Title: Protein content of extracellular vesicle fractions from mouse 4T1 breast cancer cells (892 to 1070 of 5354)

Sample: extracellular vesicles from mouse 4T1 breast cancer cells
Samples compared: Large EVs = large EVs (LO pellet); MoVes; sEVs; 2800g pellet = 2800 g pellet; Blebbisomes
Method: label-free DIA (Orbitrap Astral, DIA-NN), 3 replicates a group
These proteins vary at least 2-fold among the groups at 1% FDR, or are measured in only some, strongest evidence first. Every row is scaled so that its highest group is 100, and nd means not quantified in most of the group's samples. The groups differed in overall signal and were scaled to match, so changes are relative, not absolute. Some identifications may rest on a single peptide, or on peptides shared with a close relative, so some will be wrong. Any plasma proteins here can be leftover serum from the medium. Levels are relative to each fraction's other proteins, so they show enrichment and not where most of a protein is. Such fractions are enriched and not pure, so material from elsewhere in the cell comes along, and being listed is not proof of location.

Peroxisomal carnitine O-octanoyltransferase (Crot): Large EVs = 13, MoVes = 100, sEVs = 4, 2800g pellet = 25, Blebbisomes = 13; Endoplasmic reticulum-Golgi intermediate compartment protein 1 (Ergic1): Large EVs = 33, MoVes = 80, sEVs = 9, 2800g pellet = 100, Blebbisomes = 45; Malonyl-CoA decarboxylase, mitochondrial (Mlycd): Large EVs = 18, MoVes = 100, sEVs = 4, 2800g pellet = 63, Blebbisomes = 63; TAR DNA-binding protein 43 (Tardbp): Large EVs = 100, MoVes = 4, sEVs = 71, 2800g pellet = 29, Blebbisomes = 50; Exportin-2 (Cse1l): Large EVs = 100, MoVes = 10, sEVs = 82, 2800g pellet = 69, Blebbisomes = 95; Lipase maturation factor 2 (Lmf2): Large EVs = 31, MoVes = 98, sEVs = 5, 2800g pellet = 53, Blebbisomes = 100; Heterogeneous nuclear ribonucleoprotein D0 (Hnrnpd): Large EVs = 100, MoVes = 6, sEVs = 40, 2800g pellet = 89, Blebbisomes = 43; Cytochrome b (Mt-Cyb): Large EVs = 8, MoVes = 100, sEVs = <1, 2800g pellet = 37, Blebbisomes = 40; Erlin-1 (Erlin1): Large EVs = 15, MoVes = 100, sEVs = 2, 2800g pellet = 29, Blebbisomes = 52; ATP-dependent RNA helicase A (Dhx9): Large EVs = 81, MoVes = 7, sEVs = 100, 2800g pellet = 87, Blebbisomes = 44; Calpain small subunit 1 (Capns1): Large EVs = 39, MoVes = 7, sEVs = 13, 2800g pellet = 100, Blebbisomes = 21; Sodium/potassium-transporting ATPase subunit beta-1 (Atp1b1): Large EVs = 22, MoVes = 100, sEVs = 8, 2800g pellet = 38, Blebbisomes = 33; Eukaryotic initiation factor 4A-I (Eif4a1): Large EVs = 71, MoVes = 12, sEVs = 61, 2800g pellet = 15, Blebbisomes = 100; Myoferlin (Myof): Large EVs = 51, MoVes = 29, sEVs = 12, 2800g pellet = 100, Blebbisomes = 35; Plexin-B2 (Plxnb2): Large EVs = 13, MoVes = 100, sEVs = 15, 2800g pellet = 12, Blebbisomes = 12; Sorcin (Sri): Large EVs = 42, MoVes = 7, sEVs = 100, 2800g pellet = 33, Blebbisomes = 11; Malonyl-CoA-acyl carrier protein transacylase, mitochondrial (Mcat): Large EVs = 11, MoVes = 100, sEVs = 3, 2800g pellet = 36, Blebbisomes = 63; NADH dehydrogenase [ubiquinone] 1 alpha subcomplex assembly factor 4 (Ndufaf4): Large EVs = 13, MoVes = 98, sEVs = 2, 2800g pellet = 67, Blebbisomes = 100; Cation-independent mannose-6-phosphate receptor (Igf2r): Large EVs = 26, MoVes = 100, sEVs = 12, 2800g pellet = 97, Blebbisomes = 15; UPF0606 protein KIAA1549 (Kiaa1549): Large EVs = 17, MoVes = 100, sEVs = 7, 2800g pellet = 21, Blebbisomes = 14; CD63 antigen (Cd63): Large EVs = 3, MoVes = 100, sEVs = 47, 2800g pellet = 14, Blebbisomes = 13; Dipeptidyl peptidase 2 (Dpp7): Large EVs = 5, MoVes = 100, sEVs = 5, 2800g pellet = 14, Blebbisomes = 8; Large ribosomal subunit protein eL36 (Rpl36): Large EVs = 48, MoVes = nd, sEVs = 58, 2800g pellet = 100, Blebbisomes = 8; Regulator of chromosome condensation (Rcc1): Large EVs = 22, MoVes = 4, sEVs = 100, 2800g pellet = 26, Blebbisomes = 13; Integrin alpha-3 (Itga3): Large EVs = 14, MoVes = 100, sEVs = 34, 2800g pellet = 17, Blebbisomes = 10; ADP-ribosylation factor-like protein 4C (Arl4c): Large EVs = 11, MoVes = 12, sEVs = 100, 2800g pellet = 2, Blebbisomes = 19; GDH/6PGL endoplasmic bifunctional protein (H6pd): Large EVs = 14, MoVes = 100, sEVs = 3, 2800g pellet = 33, Blebbisomes = 21; Carnitine O-acetyltransferase (Crat): Large EVs = 4, MoVes = 100, sEVs = 9, 2800g pellet = 14, Blebbisomes = 27; Phospholipid phosphatase 2 (Plpp2): Large EVs = 17, MoVes = 100, sEVs = 8, 2800g pellet = 16, Blebbisomes = 19.
Dol-P-Man:Man(5)GlcNAc(2)-PP-Dol alpha-1,3-mannosyltransferase (Alg3): Large EVs = 21, MoVes = 100, sEVs = 3, 2800g pellet = 80, Blebbisomes = 43; Ubiquitin-like FUBI-ribosomal protein eS30 fusion protein (Fau): Large EVs = 45, MoVes = nd, sEVs = 31, 2800g pellet = 100, Blebbisomes = 4; Argininosuccinate synthase (Ass1): Large EVs = 28, MoVes = 7, sEVs = 100, 2800g pellet = 7, Blebbisomes = 27; Transcription elongation factor, mitochondrial (Tefm): Large EVs = 6, MoVes = 100, sEVs = 3, 2800g pellet = 20, Blebbisomes = 55; Endoplasmic reticulum-Golgi intermediate compartment protein 3 (Ergic3): Large EVs = 21, MoVes = 100, sEVs = 9, 2800g pellet = 86, Blebbisomes = 25; Mitochondrial fission 1 protein (Fis1): Large EVs = 23, MoVes = 27, sEVs = 6, 2800g pellet = 100, Blebbisomes = 30; Annexin A7 (Anxa7): Large EVs = 100, MoVes = 12, sEVs = 92, 2800g pellet = 80, Blebbisomes = 15; Bax inhibitor 1 (Tmbim6): Large EVs = 8, MoVes = 100, sEVs = 2, 2800g pellet = 20, Blebbisomes = 29; Cell surface A33 antigen (Gpa33): Large EVs = 20, MoVes = 100, sEVs = 23, 2800g pellet = 23, Blebbisomes = 11; Small ribosomal subunit protein uS17m (Mrps17): Large EVs = 6, MoVes = 100, sEVs = nd, 2800g pellet = 23, Blebbisomes = 79; Toll-like receptor 3 (Tlr3): Large EVs = 8, MoVes = 100, sEVs = 8, 2800g pellet = 8, Blebbisomes = 12; Nucleolin (Ncl): Large EVs = 88, MoVes = 11, sEVs = 100, 2800g pellet = 59, Blebbisomes = 74; Collagen alpha-1(VII) chain (Col7a1): Large EVs = 21, MoVes = 100, sEVs = 12, 2800g pellet = 16, Blebbisomes = 10; Histone H4 (H4c1): Large EVs = 19, MoVes = 11, sEVs = 100, 2800g pellet = 22, Blebbisomes = 50; Complex I assembly factor TIMMDC1, mitochondrial (Timmdc1): Large EVs = 6, MoVes = 49, sEVs = nd, 2800g pellet = 39, Blebbisomes = 100; Epididymis-specific alpha-mannosidase (Man2b2): Large EVs = 10, MoVes = 100, sEVs = 7, 2800g pellet = 28, Blebbisomes = 26; COX assembly mitochondrial protein homolog (Cmc1): Large EVs = 5, MoVes = 24, sEVs = 5, 2800g pellet = 6, Blebbisomes = 100; Hypermethylated in cancer 2 protein (Hic2): Large EVs = 63, MoVes = 54, sEVs = 100, 2800g pellet = 9, Blebbisomes = 13; Alpha-mannosidase 2 (Man2a1): Large EVs = 15, MoVes = 100, sEVs = 11, 2800g pellet = 77, Blebbisomes = 21; Xaa-Pro aminopeptidase 2 (Xpnpep2): Large EVs = 57, MoVes = 100, sEVs = 75, 2800g pellet = 32, Blebbisomes = 9; Proheparin-binding EGF-like growth factor (Hbegf): Large EVs = 5, MoVes = 68, sEVs = 69, 2800g pellet = 7, Blebbisomes = 100; Lactadherin (Mfge8): Large EVs = 56, MoVes = 56, sEVs = 100, 2800g pellet = 33, Blebbisomes = 12; WD repeat-containing protein 26 (Wdr26): Large EVs = 61, MoVes = 3, sEVs = 100, 2800g pellet = 50, Blebbisomes = 29; Eukaryotic translation initiation factor 3 subunit E (Eif3e): Large EVs = 54, MoVes = 6, sEVs = 40, 2800g pellet = 100, Blebbisomes = 39; Neugrin (Ngrn): Large EVs = 3, MoVes = 100, sEVs = nd, 2800g pellet = 6, Blebbisomes = 72; Protein O-glucosyltransferase 2 (Poglut2): Large EVs = 9, MoVes = 100, sEVs = 6, 2800g pellet = 11, Blebbisomes = 21; Guided entry of tail-anchored proteins factor 1 (Get1): Large EVs = 40, MoVes = 75, sEVs = 4, 2800g pellet = 100, Blebbisomes = 86; Protein RCC2 (Rcc2): Large EVs = 57, MoVes = 8, sEVs = 100, 2800g pellet = 33, Blebbisomes = 19; Long-chain-fatty-acid--CoA ligase 1 (Acsl1): Large EVs = 12, MoVes = 66, sEVs = 5, 2800g pellet = 22, Blebbisomes = 100.
Chloride channel CLIC-like protein 1 (Clcc1): Large EVs = 8, MoVes = 100, sEVs = 4, 2800g pellet = 21, Blebbisomes = 57; MICOS complex subunit Mic26 (Apoo): Large EVs = 8, MoVes = 55, sEVs = <1, 2800g pellet = 53, Blebbisomes = 100; Tyrosine-protein phosphatase non-receptor type substrate 1 (Sirpa): Large EVs = 9, MoVes = 100, sEVs = 26, 2800g pellet = 23, Blebbisomes = 7; Ubiquitin-conjugating enzyme E2 variant 3 (Uevld): Large EVs = 25, MoVes = 12, sEVs = 100, 2800g pellet = 8, Blebbisomes = 14; Glucoside xylosyltransferase 1 (Gxylt1): Large EVs = 6, MoVes = 100, sEVs = 3, 2800g pellet = 28, Blebbisomes = 38; Endophilin-A2 (Sh3gl1): Large EVs = 21, MoVes = 7, sEVs = 100, 2800g pellet = 6, Blebbisomes = 7; Tumor necrosis factor receptor superfamily member 22 (Tnfrsf22): Large EVs = 13, MoVes = 100, sEVs = 7, 2800g pellet = 22, Blebbisomes = 15; Transmembrane protein 126A (Tmem126a): Large EVs = 7, MoVes = 33, sEVs = nd, 2800g pellet = 39, Blebbisomes = 100; Tetraspanin-4 (Tspan4): Large EVs = 5, MoVes = 16, sEVs = 100, 2800g pellet = 2, Blebbisomes = 4; Transitional endoplasmic reticulum ATPase (Vcp): Large EVs = 100, MoVes = 11, sEVs = 60, 2800g pellet = 99, Blebbisomes = 24; Malonate--CoA ligase ACSF3, mitochondrial (Acsf3): Large EVs = 10, MoVes = 100, sEVs = 4, 2800g pellet = 18, Blebbisomes = 67; Attractin-like protein 1 (Atrnl1): Large EVs = 5, MoVes = 100, sEVs = 24, 2800g pellet = 10, Blebbisomes = 8; Tropomyosin alpha-3 chain (Tpm3): Large EVs = 100, MoVes = 39, sEVs = 11, 2800g pellet = 89, Blebbisomes = 69; Arylsulfatase A (Arsa): Large EVs = 6, MoVes = 100, sEVs = 4, 2800g pellet = 16, Blebbisomes = 7; Transmembrane protein 70, mitochondrial (Tmem70): Large EVs = 2, MoVes = 100, sEVs = nd, 2800g pellet = 12, Blebbisomes = 54; Fermitin family homolog 2 (Fermt2): Large EVs = 14, MoVes = 37, sEVs = 100, 2800g pellet = 8, Blebbisomes = 24; Charged multivesicular body protein 5 (Chmp5): Large EVs = 15, MoVes = 23, sEVs = 100, 2800g pellet = 7, Blebbisomes = 16; Armadillo repeat-containing protein 8 (Armc8): Large EVs = 50, MoVes = 5, sEVs = 100, 2800g pellet = 56, Blebbisomes = 33; Lysosomal alpha-mannosidase (Man2b1): Large EVs = 17, MoVes = 100, sEVs = 9, 2800g pellet = 41, Blebbisomes = 23; Protein NipSnap homolog 3B (Nipsnap3b): Large EVs = 2, MoVes = 100, sEVs = nd, 2800g pellet = 11, Blebbisomes = 24; Pyridoxal phosphate homeostasis protein (Plpbp): Large EVs = 16, MoVes = 100, sEVs = 16, 2800g pellet = 10, Blebbisomes = 32; Kin of IRRE-like protein 1 (Kirrel1): Large EVs = 11, MoVes = 38, sEVs = 100, 2800g pellet = 10, Blebbisomes = 17; Pro-cathepsin H (Ctsh): Large EVs = 9, MoVes = 100, sEVs = 16, 2800g pellet = 16, Blebbisomes = 33; 26S proteasome non-ATPase regulatory subunit 14 (Psmd14): Large EVs = 87, MoVes = 8, sEVs = 100, 2800g pellet = 94, Blebbisomes = 48; Pigment epithelium-derived factor (Serpinf1): Large EVs = 6, MoVes = 10, sEVs = 100, 2800g pellet = 12, Blebbisomes = 4; NAD(P)H oxidoreductase RTN4IP1, mitochondrial (Rtn4ip1): Large EVs = 4, MoVes = 100, sEVs = nd, 2800g pellet = 8, Blebbisomes = 55; Unconventional myosin-Ic (Myo1c): Large EVs = 45, MoVes = 40, sEVs = 78, 2800g pellet = 12, Blebbisomes = 100; Fibulin-2 (Fbln2): Large EVs = 26, MoVes = 35, sEVs = 100, 2800g pellet = 56, Blebbisomes = 10; Serine/arginine-rich splicing factor 5 (Srsf5): Large EVs = 20, MoVes = 4, sEVs = 100, 2800g pellet = 33, Blebbisomes = 21.
Hydroxymethylglutaryl-CoA lyase, mitochondrial (Hmgcl): Large EVs = 19, MoVes = 55, sEVs = 5, 2800g pellet = 65, Blebbisomes = 100; MLV-related proviral Env polyprotein (P10404): Large EVs = 31, MoVes = 100, sEVs = 63, 2800g pellet = 8, Blebbisomes = 16; NHL repeat-containing protein 3 (Nhlrc3): Large EVs = 9, MoVes = 100, sEVs = 8, 2800g pellet = 23, Blebbisomes = 13; Probable ATP-dependent RNA helicase DDX28 (Ddx28): Large EVs = 6, MoVes = 31, sEVs = nd, 2800g pellet = 5, Blebbisomes = 100; Coatomer subunit beta (Copb1): Large EVs = 84, MoVes = 8, sEVs = 65, 2800g pellet = 100, Blebbisomes = 74; Protein FAM162A (Fam162a): Large EVs = 17, MoVes = 70, sEVs = 3, 2800g pellet = 100, Blebbisomes = 92; Coiled-coil domain-containing protein 90B, mitochondrial (Ccdc90b): Large EVs = 2, MoVes = 12, sEVs = nd, 2800g pellet = 12, Blebbisomes = 100; Mitochondrial dicarboxylate carrier (Slc25a10): Large EVs = 8, MoVes = 68, sEVs = 1, 2800g pellet = 44, Blebbisomes = 100; Oxaloacetate tautomerase FAHD1, mitochondrial (Fahd1): Large EVs = 17, MoVes = 64, sEVs = 5, 2800g pellet = 73, Blebbisomes = 100; tRNA methyltransferase 10 homolog C (Trmt10c): Large EVs = 5, MoVes = 80, sEVs = 2, 2800g pellet = 8, Blebbisomes = 100; D-2-hydroxyglutarate dehydrogenase, mitochondrial (D2hgdh): Large EVs = 23, MoVes = 24, sEVs = 5, 2800g pellet = 98, Blebbisomes = 100; Acidic leucine-rich nuclear phosphoprotein 32 family member B (Anp32b): Large EVs = 71, MoVes = 8, sEVs = 100, 2800g pellet = 23, Blebbisomes = 50; Sulfhydryl oxidase 1 (Qsox1): Large EVs = 30, MoVes = 77, sEVs = 21, 2800g pellet = 100, Blebbisomes = 6; Cytochrome b-245 chaperone 1 (Cybc1): Large EVs = 28, MoVes = 38, sEVs = 6, 2800g pellet = 100, Blebbisomes = 53; Extended synaptotagmin-2 (Esyt2): Large EVs = 50, MoVes = 8, sEVs = 9, 2800g pellet = 100, Blebbisomes = 25; Cell adhesion molecule 4 (Cadm4): Large EVs = 6, MoVes = 100, sEVs = 8, 2800g pellet = 5, Blebbisomes = 21; Cell cycle control protein 50A (Tmem30a): Large EVs = 14, MoVes = 100, sEVs = 7, 2800g pellet = 19, Blebbisomes = 18; CD9 antigen (Cd9): Large EVs = 9, MoVes = 12, sEVs = 100, 2800g pellet = 7, Blebbisomes = 5; U5 small nuclear ribonucleoprotein 200 kDa helicase (Snrnp200): Large EVs = 38, MoVes = 5, sEVs = 100, 2800g pellet = 39, Blebbisomes = 23; Ectonucleoside triphosphate diphosphohydrolase 6 (Entpd6): Large EVs = 6, MoVes = 100, sEVs = 14, 2800g pellet = 15, Blebbisomes = 15; Formin-like protein 3 (Fmnl3): Large EVs = 12, MoVes = 5, sEVs = 100, 2800g pellet = 9, Blebbisomes = 6; Sphingomyelin phosphodiesterase 2 (Smpd2): Large EVs = 46, MoVes = 23, sEVs = 6, 2800g pellet = 85, Blebbisomes = 100; Transmembrane protein 9B (Tmem9b): Large EVs = 12, MoVes = 100, sEVs = 6, 2800g pellet = 23, Blebbisomes = 17; Protein angel homolog 2 (Angel2): Large EVs = 8, MoVes = 100, sEVs = 4, 2800g pellet = 17, Blebbisomes = 39; Keratin, type I cytoskeletal 18 (Krt18): Large EVs = 46, MoVes = 100, sEVs = 11, 2800g pellet = 50, Blebbisomes = 63; 26S proteasome non-ATPase regulatory subunit 13 (Psmd13): Large EVs = 96, MoVes = 7, sEVs = 100, 2800g pellet = 71, Blebbisomes = 77; Placenta-expressed transcript 1 protein (Plet1): Large EVs = 20, MoVes = 100, sEVs = 54, 2800g pellet = 27, Blebbisomes = 5; Vimentin (Vim): Large EVs = 12, MoVes = 13, sEVs = 18, 2800g pellet = 14, Blebbisomes = 100; Prostaglandin E synthase 2 (Ptges2): Large EVs = 32, MoVes = 37, sEVs = 7, 2800g pellet = 47, Blebbisomes = 100.
Protocadherin gamma-A4 (Pcdhga4): Large EVs = <1, MoVes = nd, sEVs = 100, 2800g pellet = nd, Blebbisomes = nd; Neutral cholesterol ester hydrolase 1 (Nceh1): Large EVs = 31, MoVes = 100, sEVs = 5, 2800g pellet = 72, Blebbisomes = 87; Mitochondrial inner membrane m-AAA protease component AFG3L1 (Afg3l1): Large EVs = 11, MoVes = 40, sEVs = 2, 2800g pellet = 42, Blebbisomes = 100; Protein GOLM2 (Golm2): Large EVs = 11, MoVes = 100, sEVs = 8, 2800g pellet = 55, Blebbisomes = 17; Osteopetrosis-associated transmembrane protein 1 (Ostm1): Large EVs = 7, MoVes = 100, sEVs = 3, 2800g pellet = 7, Blebbisomes = 13; Solute carrier family 38 member 10 (Slc38a10): Large EVs = 17, MoVes = 99, sEVs = 10, 2800g pellet = 100, Blebbisomes = 20; Dolichyl-phosphate beta-glucosyltransferase (Alg5): Large EVs = 34, MoVes = 18, sEVs = 7, 2800g pellet = 100, Blebbisomes = 70; Ribose-phosphate pyrophosphokinase 1 (Prps1): Large EVs = 98, MoVes = 7, sEVs = 41, 2800g pellet = 100, Blebbisomes = 45; Gap junction gamma-1 protein (Gjc1): Large EVs = 2, MoVes = 21, sEVs = 100, 2800g pellet = nd, Blebbisomes = 23; 1-phosphatidylinositol 4,5-bisphosphate phosphodiesterase delta-3 (Plcd3): Large EVs = 42, MoVes = 35, sEVs = 100, 2800g pellet = 9, Blebbisomes = 25; Large ribosomal subunit protein bL32m (Mrpl32): Large EVs = 5, MoVes = 100, sEVs = nd, 2800g pellet = 23, Blebbisomes = 68; Protocadherin Fat 3 (Fat3): Large EVs = 8, MoVes = 12, sEVs = 100, 2800g pellet = 7, Blebbisomes = 6; Splicing factor 3B subunit 1 (Sf3b1): Large EVs = 57, MoVes = 8, sEVs = 100, 2800g pellet = 75, Blebbisomes = 46; Spectrin beta chain, non-erythrocytic 1 (Sptbn1): Large EVs = 100, MoVes = 39, sEVs = 12, 2800g pellet = 94, Blebbisomes = 73; N-acetylglucosamine-1-phosphotransferase subunits alpha/beta (Gnptab): Large EVs = 6, MoVes = 100, sEVs = 9, 2800g pellet = 29, Blebbisomes = 16; NADH dehydrogenase [ubiquinone] 1 alpha subcomplex subunit 8 (Ndufa8): Large EVs = 14, MoVes = 77, sEVs = 1, 2800g pellet = 70, Blebbisomes = 100; Bis(5'-adenosyl)-triphosphatase enpp4 (Enpp4): Large EVs = 11, MoVes = 100, sEVs = 13, 2800g pellet = 35, Blebbisomes = 13; CDP-diacylglycerol--inositol 3-phosphatidyltransferase (Cdipt): Large EVs = 40, MoVes = 27, sEVs = 6, 2800g pellet = 81, Blebbisomes = 100; Peroxisomal membrane protein PEX14 (Pex14): Large EVs = 35, MoVes = 23, sEVs = 3, 2800g pellet = 100, Blebbisomes = 66; Asparagine--tRNA ligase, cytoplasmic (Nars1): Large EVs = 100, MoVes = 11, sEVs = 58, 2800g pellet = 52, Blebbisomes = 38; Uracil-DNA glycosylase (Ung): Large EVs = nd, MoVes = 100, sEVs = 1, 2800g pellet = 3, Blebbisomes = 8; Filamin-A (Flna): Large EVs = 25, MoVes = 100, sEVs = 16, 2800g pellet = 19, Blebbisomes = 98; 26S proteasome non-ATPase regulatory subunit 7 (Psmd7): Large EVs = 88, MoVes = 9, sEVs = 95, 2800g pellet = 100, Blebbisomes = 54; Phospholipid scramblase 3 (Plscr3): Large EVs = 11, MoVes = 27, sEVs = 100, 2800g pellet = 8, Blebbisomes = 10; Large ribosomal subunit protein P2 (Rplp2): Large EVs = 45, MoVes = 8, sEVs = 37, 2800g pellet = 100, Blebbisomes = 37; Prolyl 3-hydroxylase 1 (P3h1): Large EVs = 11, MoVes = 100, sEVs = 5, 2800g pellet = 15, Blebbisomes = 28; 2-oxoisovalerate dehydrogenase subunit beta, mitochondrial (Bckdhb): Large EVs = 15, MoVes = 30, sEVs = 4, 2800g pellet = 29, Blebbisomes = 100; Axin interactor, dorsalization-associated protein (Aida): Large EVs = 20, MoVes = 52, sEVs = 100, 2800g pellet = 6, Blebbisomes = 25; Cysteine-rich and transmembrane domain-containing protein 1 (Cystm1): Large EVs = 9, MoVes = 9, sEVs = 100, 2800g pellet = 13, Blebbisomes = 11.
Nurim (Nrm): Large EVs = 39, MoVes = 93, sEVs = 4, 2800g pellet = 79, Blebbisomes = 100; 1-acyl-sn-glycerol-3-phosphate acyltransferase gamma (Agpat3): Large EVs = 40, MoVes = 42, sEVs = 7, 2800g pellet = 100, Blebbisomes = 79; FACT complex subunit SSRP1 (Ssrp1): Large EVs = 39, MoVes = 9, sEVs = 100, 2800g pellet = 38, Blebbisomes = 44; Diablo IAP-binding mitochondrial protein (Diablo): Large EVs = 19, MoVes = 76, sEVs = 3, 2800g pellet = 42, Blebbisomes = 100; Fatty acid synthase (Fasn): Large EVs = 96, MoVes = 14, sEVs = 100, 2800g pellet = 79, Blebbisomes = 35; Sterol O-acyltransferase 1 (Soat1): Large EVs = 12, MoVes = 64, sEVs = 5, 2800g pellet = 38, Blebbisomes = 100; Transmembrane protein 214 (Tmem214): Large EVs = 32, MoVes = 31, sEVs = 9, 2800g pellet = 100, Blebbisomes = 52; Nicastrin (Ncstn): Large EVs = 9, MoVes = 100, sEVs = 9, 2800g pellet = 16, Blebbisomes = 9; Kelch-like ECH-associated protein 1 (Keap1): Large EVs = 27, MoVes = 100, sEVs = 24, 2800g pellet = 7, Blebbisomes = 47; RNA-binding protein EWS (Ewsr1): Large EVs = 100, MoVes = 4, sEVs = 32, 2800g pellet = 74, Blebbisomes = 22; NEDD4-like E3 ubiquitin-protein ligase WWP1 (Wwp1): Large EVs = 6, MoVes = 12, sEVs = 100, 2800g pellet = 3, Blebbisomes = 12; Transmembrane protein 160 (Tmem160): Large EVs = 3, MoVes = 100, sEVs = <1, 2800g pellet = 15, Blebbisomes = 94; Transmembrane protein 186 (Tmem186): Large EVs = 3, MoVes = 100, sEVs = nd, 2800g pellet = 49, Blebbisomes = 25; Reticulon-4 (Rtn4): Large EVs = 36, MoVes = 23, sEVs = 12, 2800g pellet = 100, Blebbisomes = 71; Beta-secretase 1 (Bace1): Large EVs = 9, MoVes = 100, sEVs = 18, 2800g pellet = 25, Blebbisomes = 28; Beta-hexosaminidase subunit alpha (Hexa): Large EVs = 7, MoVes = 100, sEVs = 8, 2800g pellet = 15, Blebbisomes = 26; Serine protease inhibitor A3K (Serpina3k): Large EVs = 3, MoVes = 100, sEVs = 33, 2800g pellet = 35, Blebbisomes = nd; LHFPL tetraspan subfamily member 6 protein (Lhfpl6): Large EVs = 5, MoVes = 12, sEVs = 100, 2800g pellet = 6, Blebbisomes = 9; Reactive oxygen species modulator 1 (Romo1): Large EVs = 9, MoVes = 100, sEVs = nd, 2800g pellet = 51, Blebbisomes = 98; Large ribosomal subunit protein uL1 (Rpl10a): Large EVs = 58, MoVes = 10, sEVs = 19, 2800g pellet = 100, Blebbisomes = 32; 2,4-dienoyl-CoA reductase [(3E)-enoyl-CoA-producing], mitochondrial (Decr1): Large EVs = 15, MoVes = 74, sEVs = 5, 2800g pellet = 100, Blebbisomes = 81; Polypeptide N-acetylgalactosaminyltransferase 10 (Galnt10): Large EVs = 7, MoVes = 100, sEVs = 7, 2800g pellet = 23, Blebbisomes = 25; Transmembrane protein 205 (Tmem205): Large EVs = 37, MoVes = 20, sEVs = 4, 2800g pellet = 100, Blebbisomes = 38; Mitochondrial import receptor subunit TOM34 (Tomm34): Large EVs = 100, MoVes = 7, sEVs = 53, 2800g pellet = 64, Blebbisomes = 51; Alanine--tRNA ligase, mitochondrial (Aars2): Large EVs = 6, MoVes = 20, sEVs = nd, 2800g pellet = 8, Blebbisomes = 100; Proliferating cell nuclear antigen (Pcna): Large EVs = 96, MoVes = 8, sEVs = 100, 2800g pellet = 65, Blebbisomes = 72; FERM domain-containing protein 8 (Frmd8): Large EVs = 22, MoVes = 27, sEVs = 100, 2800g pellet = 5, Blebbisomes = 18; Eukaryotic translation initiation factor 2 subunit 1 (Eif2s1): Large EVs = 62, MoVes = 11, sEVs = 22, 2800g pellet = 100, Blebbisomes = 42; Transmembrane protein 120A (Tmem120a): Large EVs = 26, MoVes = 33, sEVs = 7, 2800g pellet = 100, Blebbisomes = 98.
Small ribosomal subunit protein uS14 (Rps29): Large EVs = 44, MoVes = nd, sEVs = 44, 2800g pellet = 100, Blebbisomes = 4; Alpha-centractin (Actr1a): Large EVs = 75, MoVes = 11, sEVs = 76, 2800g pellet = 100, Blebbisomes = 66; Procollagen C-endopeptidase enhancer 2 (Pcolce2): Large EVs = 17, MoVes = 6, sEVs = 100, 2800g pellet = 31, Blebbisomes = 8; TGF-beta receptor type-1 (Tgfbr1): Large EVs = 9, MoVes = 20, sEVs = 100, 2800g pellet = 7, Blebbisomes = 16; Etoposide-induced protein 2.4 (Ei24): Large EVs = 36, MoVes = 35, sEVs = 4, 2800g pellet = 100, Blebbisomes = 40.